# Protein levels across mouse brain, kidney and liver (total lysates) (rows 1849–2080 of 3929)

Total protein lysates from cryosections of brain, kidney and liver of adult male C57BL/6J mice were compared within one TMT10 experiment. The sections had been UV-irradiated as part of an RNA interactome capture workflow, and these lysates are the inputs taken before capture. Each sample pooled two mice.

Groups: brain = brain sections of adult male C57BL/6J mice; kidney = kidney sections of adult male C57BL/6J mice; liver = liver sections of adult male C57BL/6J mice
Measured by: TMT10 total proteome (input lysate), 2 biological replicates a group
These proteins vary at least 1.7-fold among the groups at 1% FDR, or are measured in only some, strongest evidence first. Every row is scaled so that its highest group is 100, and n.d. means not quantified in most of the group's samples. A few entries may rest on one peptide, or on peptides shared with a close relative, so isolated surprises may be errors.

| Gene name | Name | brain | kidney | liver |
| --- | --- | --- | --- | --- |
| Erg28 | Ergosterol biosynthetic protein 28 homolog | 36 | 26 | 100 |
| Mocs1 | Molybdenum cofactor biosynthesis protein 1 | 26 | 42 | 100 |
| Gprin3 | G protein-regulated inducer of neurite outgrowth 3 | 82 | 28 | 100 |
| Arhgap39 | DNA segment, Chr 15, Wayne State University 169, expressed, isoform CRA_a | 100 | 29 | 17 |
| Sv2c | Sv2c protein | 100 | 22 | 35 |
| Map4 | Microtubule-associated protein | 100 | 33 | 29 |
| Myh11 | Myosin-11 | 33 | 100 | 26 |
| Lrrc8b | Volume-regulated anion channel subunit LRRC8B | 100 | 54 | 15 |
| Ogt | UDP-N-acetylglucosamine--peptide N-acetylglucosaminyltransferase 110 kDa subunit | 100 | 30 | 31 |
| H1fx | H1 histone family, member X | 100 | 68 | 24 |
| Asns | Asparagine synthetase [glutamine-hydrolyzing] | 100 | 36 | 31 |
| Aldh3b1 | Aldehyde dehydrogenase | 100 | 28 | 30 |
| Tubb5 | Tubulin beta-5 chain | 100 | 32 | 22 |
| Rpl3 | Large ribosomal subunit protein uL3 | 30 | 53 | 100 |
| Cd68 | Macrosialin | 21 | 32 | 100 |
| Tiam1 | T-lymphoma invasion and metastasis-inducing protein 1 | 100 | 23 | 25 |
| Stmn4 | Stathmin-4 | 100 | 27 | 24 |
| Strip2 | Striatin-interacting proteins 2 | 100 | 32 | 21 |
| Gipc1 | PDZ domain-containing protein GIPC1 | 100 | 59 | 28 |
| Arhgef16 | Rho guanine nucleotide exchange factor 16 | 26 | 100 | 52 |
| Gpsm1 | G-protein-signaling modulator 1 | 100 | 22 | 21 |
| Rigi | Antiviral innate immune response receptor RIG-I | 30 | 58 | 100 |
| Ptprn | Protein tyrosine phosphatase receptor type N | 100 | 23 | 27 |
| Dst | Dystonin | 100 | 51 | 29 |
| Micu3 | Calcium uptake protein 3, mitochondrial | 100 | 28 | 31 |
| Rps4x | Small ribosomal subunit protein eS4 | 26 | 42 | 100 |
| Cwh43 | PGAP2-interacting protein | 18 | 100 | 38 |
| Syt5 | Synaptotagmin-5 | 100 | 24 | 21 |
| Enpp6 | Ectonucleotide pyrophosphatase/phosphodiesterase family member 6 | 100 | 34 | 29 |
| Mfge8 | Lactadherin | 59 | 100 | 15 |
| Sdr42e1 | Short-chain dehydrogenase/reductase family 42E member 1 | 16 | 16 | 100 |
| Atp9a | Phospholipid-transporting ATPase | 100 | 37 | 30 |
| Tomm70 | Mitochondrial import receptor subunit TOM70 | 100 | 31 | 43 |
| Blvrb | Biliverdin reductase B (Flavin reductase (NADPH)) | 27 | 34 | 100 |
| Apoa1 | Apolipoprotein A-I | 29 | 100 | 73 |
| Crp | C-reactive protein | 22 | 42 | 100 |
| Rps15a | 40S ribosomal protein S15a | 29 | 43 | 100 |
| Prps2 | Ribose-phosphate pyrophosphokinase 2 | 43 | 100 | 26 |
| Mtus1 | Microtubule-associated tumor suppressor 1 homolog | 24 | 43 | 100 |
| Mpv17l | Mpv17-like protein | 13 | 100 | 17 |
| Mthfsl | 5-formyltetrahydrofolate cyclo-ligase | 23 | 100 | 95 |
| Srpk2 | SRSF protein kinase 2 | 100 | 34 | 26 |
| C9 | Complement component 9 | 24 | 82 | 100 |
| Sigirr | Single Ig IL-1-related receptor | 22 | 100 | 39 |
| Syne1 | Nesprin-1 | 100 | 33 | 32 |
| Tph2 | Tryptophan 5-hydroxylase 2 | 100 | 21 | 32 |
| Ppp2ca | Serine/threonine-protein phosphatase 2A catalytic subunit alpha isoform | 100 | 23 | 23 |
| Trim32 | E3 ubiquitin-protein ligase TRIM32 | 100 | 41 | 29 |
| Rpl6 | Large ribosomal subunit protein eL6 | 29 | 51 | 100 |
| Ces2c | Acylcarnitine hydrolase | 24 | 100 | 66 |
| Naga | Alpha-N-acetylgalactosaminidase | 31 | 58 | 100 |
| Itih1 | Inter-alpha-trypsin inhibitor heavy chain H1 | 32 | 80 | 100 |
| Ppme1 | Protein phosphatase methylesterase 1 | 100 | 29 | 36 |
| Calm1 | Calmodulin | 100 | 27 | 21 |
| Sorl1 | Sortilin-related receptor | 100 | 83 | 30 |
| Sp100 | Nuclear autoantigen Sp-100 | 25 | 100 | 83 |
| Tsr2 | Pre-rRNA-processing protein TSR2 homolog | 100 | 36 | 24 |
| Rbm47 | RNA-binding protein 47 | 28 | 100 | 84 |
| Ppp4r4 | Serine/threonine-protein phosphatase 4 regulatory subunit 4 | 100 | 27 | 32 |
| Adcy5 | Adenylate cyclase type 5 | 100 | 25 | 31 |
| Apeh | Acylamino-acid-releasing enzyme | 30 | 100 | 62 |
| Idi1 | Isopentenyl-diphosphate Delta-isomerase 1 | 26 | 95 | 100 |
| Abca1 | Phospholipid-transporting ATPase ABCA1 | 38 | 27 | 100 |
| Fads6 | Fatty acid desaturase 6 | 28 | 28 | 100 |
| Iah1 | Isoamyl acetate-hydrolyzing esterase 1 homolog | 26 | 100 | 89 |
| Scarb2 | Lysosome membrane protein 2 | 30 | 28 | 100 |
| Tspan14 | Tetraspanin-14 | 48 | 100 | 29 |
| Snx25 | Sorting nexin-25 | 100 | 22 | 32 |
| Ptpre | Receptor-type tyrosine-protein phosphatase epsilon | 100 | 22 | 32 |
| Cpt2 | Carnitine O-palmitoyltransferase 2, mitochondrial | 32 | 97 | 100 |
| Dsg2 | Desmoglein-2 | 28 | 42 | 100 |
| Slc17a5 | Sialin | 27 | 100 | 55 |
| Dhrs11 | Dehydrogenase/reductase SDR family member 11 | 26 | 72 | 100 |
| Plet1 | Placenta-expressed transcript 1 protein | 29 | 100 | 13 |
| Emb | Embigin | 100 | 98 | 23 |
| Them6 | Protein THEM6 | 100 | 36 | 21 |
| Ppfia4 | Protein tyrosine phosphatase, receptor type, f polypeptide (PTPRF),-interacting protein (liprin), alpha 4 | 100 | 27 | 28 |
| Cobll1 | Cordon-bleu protein-like 1 | 28 | 100 | 54 |
| D630045J12Rik | Protein D630045J12Rik | 100 | 25 | 33 |
| Dad1 | Dolichyl-diphosphooligosaccharide--protein glycosyltransferase subunit DAD1 | 30 | 49 | 100 |
| Pttg1ip | Pituitary tumor-transforming gene 1 protein-interacting protein | 28 | 100 | 70 |
| Tysnd1 | Peroxisomal leader peptide-processing protease | 28 | 100 | 92 |
| Spcs1 | Signal peptidase complex subunit 1 | 23 | 29 | 100 |
| Lss | Lanosterol synthase | 30 | 33 | 100 |
| Palld | Palladin | 30 | 100 | 75 |
| Anxa1 | Annexin A1 | 28 | 100 | 57 |
| Gmfb | Glia maturation factor beta | 100 | 41 | 27 |
| Grid1 | Glutamate receptor ionotropic, delta-1 | 100 | 26 | 33 |
| Slc6a5 | Transporter | 100 | 17 | 24 |
| App | Amyloid-beta precursor protein | 100 | 76 | 27 |
| Gabra1 | Gamma-aminobutyric acid receptor subunit alpha-1 | 100 | 33 | 25 |
| Arhgap21 | Rho GTPase-activating protein 21 | 100 | 34 | 31 |
| Ptbp1 | Polypyrimidine tract-binding protein 1 | 25 | 100 | 80 |
| Ctsf | Cathepsin F | 27 | 41 | 100 |
| Stom | Stomatin | 30 | 53 | 100 |
| Mpp1 | 55 kDa erythrocyte membrane protein | 44 | 100 | 28 |
| Sacs | Sacsin | 100 | 22 | 30 |
| Lrrc8a | Volume-regulated anion channel subunit LRRC8A | 100 | 52 | 31 |
| Tep1 | Telomerase protein component 1 | 20 | 25 | 100 |
| Cers6 | Ceramide synthase 6 | 31 | 100 | 18 |
| Slc17a6 | Solute carrier family 17 (Sodium-dependent inorganic phosphate cotransporter), member 6, isoform CRA_a | 100 | 31 | 50 |
| Ivd | Isovaleryl-CoA dehydrogenase, mitochondrial | 26 | 100 | 54 |
| Twf2 | Twinfilin-2 | 100 | 36 | 28 |
| Shank3 | SH3 and multiple ankyrin repeat domains protein 3 | 100 | 44 | 29 |
| Gvin1 | Interferon-induced very large GTPase 1 | 22 | 66 | 100 |
| Grhpr | Glyoxylate reductase/hydroxypyruvate reductase | 28 | 65 | 100 |
| Parva | Alpha-parvin | 30 | 100 | 52 |
| Ginm1 | Glycoprotein integral membrane protein 1 | 86 | 27 | 100 |
| Ppa2 | Inorganic pyrophosphatase 2, mitochondrial | 31 | 100 | 47 |
| Atl3 | Atlastin-3 | 31 | 51 | 100 |
| Ptpn6 | Tyrosine-protein phosphatase non-receptor type 6 | 26 | 83 | 100 |
| Isoc2a | Isochorismatase domain-containing protein 2A | 24 | 100 | 61 |
| Dnajc12 | DnaJ (Hsp40) homolog, subfamily C, member 12, isoform CRA_a | 26 | 100 | 22 |
| Clybl | Citramalyl-CoA lyase, mitochondrial | 32 | 100 | 50 |
| Exoc6b | Exocyst complex component 6B | 100 | 29 | 35 |
| Rps15 | 40S ribosomal protein S15 | 26 | 41 | 100 |
| Flrt1 | Leucine-rich repeat transmembrane protein FLRT1 | 100 | 59 | 18 |
| Dio1 | Iodothyronine deiodinase | 24 | 43 | 100 |
| Hmgn5 | High mobility group nucleosome-binding domain-containing protein 5 | 22 | 58 | 100 |
| Mthfs | 5-formyltetrahydrofolate cyclo-ligase | 22 | 70 | 100 |
| Cnksr2 | Connector enhancer of kinase suppressor of ras 2 | 100 | 30 | 33 |
| Gstt1 | Glutathione S-transferase theta-1 | 28 | 44 | 100 |
| Prdm16 | PR domain zinc finger protein 16 | 29 | 100 | 26 |
| Niban1 | Protein Niban 1 | 29 | 100 | 78 |
| Gdap1l1 | Ganglioside-induced differentiation-associated protein 1-like 1 | 100 | 30 | 37 |
| Dhrs7 | Dehydrogenase/reductase SDR family member 7 | 58 | 26 | 100 |
| Gpr37l1 | G-protein coupled receptor 37-like 1 | 100 | 23 | 20 |
| Strn | Striatin | 100 | 37 | 32 |
| Adgrb3 | Adhesion G protein-coupled receptor B3 | 100 | 26 | 31 |
| Nqo1 | NAD(P)H dehydrogenase [quinone] 1 | 29 | 100 | 29 |
| Ttyh3 | Protein tweety homolog 3 | 100 | 49 | 26 |
| Txndc12 | Thioredoxin domain-containing protein 12 | 24 | 55 | 100 |
| Trappc14 | Trafficking protein particle complex subunit 14 | 100 | 34 | 21 |
| Dnm1l | Dynamin-1-like protein | 100 | 33 | 36 |
| Tes | Testin | 29 | 100 | 33 |
| Aldh9a1 | 4-trimethylaminobutyraldehyde dehydrogenase | 30 | 100 | 75 |
| Rgs7 | Regulator of G-protein-signaling 7 | 100 | 38 | 27 |
| Cd151 | CD151 antigen | 31 | 100 | 27 |
| Pacc1 | Proton-activated chloride channel | 34 | 100 | 21 |
| Cyp51a1 | Lanosterol 14-alpha demethylase | 28 | 100 | 97 |
| Nhlrc3 | NHL repeat-containing protein 3 | 31 | 100 | 99 |
| Bend6 | BEN domain-containing protein 6 | 100 | 30 | 23 |
| Actr1a | Alpha-centractin | 100 | 40 | 29 |
| Acyp2 | Acylphosphatase-2 | 83 | 100 | 27 |
| Steap3 | Metalloreductase STEAP3 | 33 | 29 | 100 |
| Tecpr1 | Tectonin beta-propeller repeat-containing protein 1 | 100 | 30 | 36 |
| Pdgfra | Platelet-derived growth factor receptor alpha | 40 | 100 | 21 |
| Azgp1 | Zinc-alpha-2-glycoprotein | 26 | 42 | 100 |
| Spcs2 | Signal peptidase complex subunit 2 | 30 | 38 | 100 |
| Plekha7 | Pleckstrin homology domain-containing family A member 7 | 31 | 100 | 39 |
| Tmx4 | Thioredoxin-related transmembrane protein 4 | 100 | 26 | 29 |
| Alad | Delta-aminolevulinic acid dehydratase | 27 | 42 | 100 |
| Map3k15 | Mitogen-activated protein kinase kinase kinase 15 | 32 | 28 | 100 |
| Calr | Calreticulin | 29 | 46 | 100 |
| Aldh6a1 | Methylmalonate-semialdehyde/malonate-semialdehyde dehydrogenase [acylating], mitochondrial | 23 | 100 | 57 |
| Enoph1 | Enolase-phosphatase E1 | 100 | 45 | 23 |
| Rbks | Ribokinase | 29 | 74 | 100 |
| Mtmr9 | Myotubularin-related protein 9 | 100 | 47 | 29 |
| Stx12 | Syntaxin-12 | 100 | 39 | 30 |
| Slc4a10 | Anion exchange protein | 100 | 27 | 23 |
| Eps8l2 | Epidermal growth factor receptor kinase substrate 8-like protein 2 | 30 | 100 | 73 |
| Dgkh | Diacylglycerol kinase eta | 100 | 30 | 28 |
| Eml2 | Echinoderm microtubule-associated protein-like 2 | 100 | 50 | 32 |
| Gucy1a2 | Protein Gucy1a2 | 100 | 41 | 32 |
| Alg2 | Alpha-1,3/1,6-mannosyltransferase ALG2 | 100 | 33 | 45 |
| Slc25a45 | Solute carrier family 25 member 45 | 29 | 100 | 85 |
| Tap2 | Antigen peptide transporter 2 | 29 | 43 | 100 |
| H1-2 | Histone H1.2 | 31 | 100 | 52 |
| Serinc5 | Serine incorporator 5 | 100 | 26 | 36 |
| Ascc2 | Activating signal cointegrator 1 complex subunit 2 | 30 | 47 | 100 |
| Rps12 | Small ribosomal subunit protein eS12 | 22 | 35 | 100 |
| Dynll2 | Dynein light chain 2, cytoplasmic | 100 | 31 | 35 |
| Ap2s1 | AP-2 complex subunit sigma | 100 | 34 | 33 |
| Nqo2 | Ribosyldihydronicotinamide dehydrogenase [quinone] | 26 | 38 | 100 |
| Myo1b | Unconventional myosin-Ib | 28 | 32 | 100 |
| Uap1l1 | UDP-N-acetylhexosamine pyrophosphorylase-like protein 1 | 32 | 100 | 46 |
| Fut8 | Alpha-(1,6)-fucosyltransferase | 54 | 100 | 30 |
| Rpl10 | 60S ribosomal protein L10 | 31 | 46 | 100 |
| Plekhf2 | Pleckstrin homology domain-containing family F member 2 | 25 | 100 | 45 |
| Tmed8 | Protein TMED8 | 100 | 58 | 24 |
| Clpx | ATP-dependent Clp protease ATP-binding subunit clpX-like, mitochondrial | 32 | 82 | 100 |
| Kng2 | Kng2 protein | 26 | 84 | 100 |
| Slc4a3 | Anion exchange protein 3 | 100 | 29 | 32 |
| Mical3 | [F-actin]-monooxygenase MICAL3 | 100 | 36 | 34 |
| Stum | Protein 6330403A02Rik | 100 | 29 | 26 |
| Cpne4 | Copine-4 | 100 | 25 | 26 |
| Enpp3 | Ectonucleotide pyrophosphatase/phosphodiesterase family member 3 | 24 | 100 | 50 |
| Sypl1 | Synaptophysin-like protein 1 | 51 | 100 | 33 |
| Rab27a | RAB27A, member RAS oncogene family, isoform CRA_a | 66 | 100 | 25 |
| Nadsyn1 | Glutamine-dependent NAD(+) synthetase | 31 | 75 | 100 |
| Syngr2 | Synaptogyrin 2, isoform CRA_c | 24 | 100 | 68 |
| Rhod | Ras homolog gene family, member D, isoform CRA_b | 20 | 66 | 100 |
| Prdx6 | Peroxiredoxin-6 | 43 | 29 | 100 |
| Mboat2 | Membrane-bound glycerophospholipid O-acyltransferase 2 | 100 | 38 | 17 |
| Zfp292 | Zinc finger protein 292 | 84 | 22 | 100 |
| Gm20425 | Protein Gm20425 | 33 | 37 | 100 |
| Reep2 | Receptor expression-enhancing protein 2 | 100 | 25 | 31 |
| Adcy8 | Adenylate cyclase type 8 | 100 | 21 | 23 |
| Ethe1 | Persulfide dioxygenase ETHE1, mitochondrial | 31 | 100 | 71 |
| Pa2g4 | Proliferation-associated protein 2G4 | 33 | 47 | 100 |
| Ptgds | Prostaglandin-H2 D-isomerase | 100 | 22 | n.d. |
| Tprg1l | Tumor protein p63-regulated gene 1-like protein | 100 | 26 | 40 |
| Klkb1 | Plasma kallikrein | 31 | 67 | 100 |
| Raver1 | Ribonucleoprotein PTB-binding 1 | 28 | 100 | 61 |
| Ctnna1 | Catenin alpha-1 | 29 | 100 | 97 |
| Slc43a1 | Large neutral amino acids transporter small subunit 3 | 26 | 46 | 100 |
| Isoc1 | Isochorismatase domain-containing protein 1 | 31 | 81 | 100 |
| Ablim3 | Actin-binding LIM protein 3 | 100 | 30 | 93 |
| Ap3b1 | AP-3 complex subunit beta-1 | 31 | 100 | 70 |
| Lum | Lumican | 24 | 100 | 69 |
| Arl8a | ADP-ribosylation factor-like protein 8A | 100 | 51 | 30 |
| Slc25a22 | Mitochondrial glutamate carrier 1 | 100 | 25 | 57 |
| C2cd5 | C2 domain-containing protein 5 | 100 | 45 | 28 |
| Neo1 | Neogenin | 100 | 35 | 33 |
| Farp2 | FERM, ARHGEF and pleckstrin domain-containing protein 2 | 33 | 72 | 100 |
| Lmf1 | Lipase maturation factor 1 | 29 | 44 | 100 |
| Lrrc57 | Leucine-rich repeat-containing protein 57 | 100 | 31 | 34 |
| Kif3a | Kinesin-like protein | 100 | 49 | 33 |
| Nfat5 | Nuclear factor of activated T-cells 5 | 100 | 54 | 21 |
| Braf | Serine/threonine-protein kinase B-raf | 100 | 30 | 25 |
| Ecm1 | Extracellular matrix protein 1 | 27 | 100 | 83 |
| Slc7a9 | Solute carrier family 7 (Cationic amino acid transporter, y+ system), member 9, isoform CRA_a | 21 | 100 | 20 |
| Ecel1 | Endothelin-converting enzyme-like 1 | 25 | 74 | 100 |
| Npm3 | Nucleoplasmin-3 | 26 | 100 | 57 |
| Cotl1 | Coactosin-like protein | 100 | 84 | 33 |
| Kcnc3 | Voltage-gated potassium channel KCNC3 | 100 | 27 | 32 |
| Mpp7 | MAGUK p55 subfamily member 7 | 35 | 100 | 29 |
| Dgkq | Diacylglycerol kinase theta | 100 | 26 | 28 |
| Phlpp1 | PH domain leucine-rich repeat-containing protein phosphatase 1 | 100 | 29 | 51 |
| Rab11fip5 | Rab11 family-interacting protein 5 | 100 | 82 | 32 |
| Ppcs | Phosphopantothenate--cysteine ligase | 30 | 88 | 100 |
| Aoc3 | Amine oxidase [copper-containing] 3 | 63 | 100 | 27 |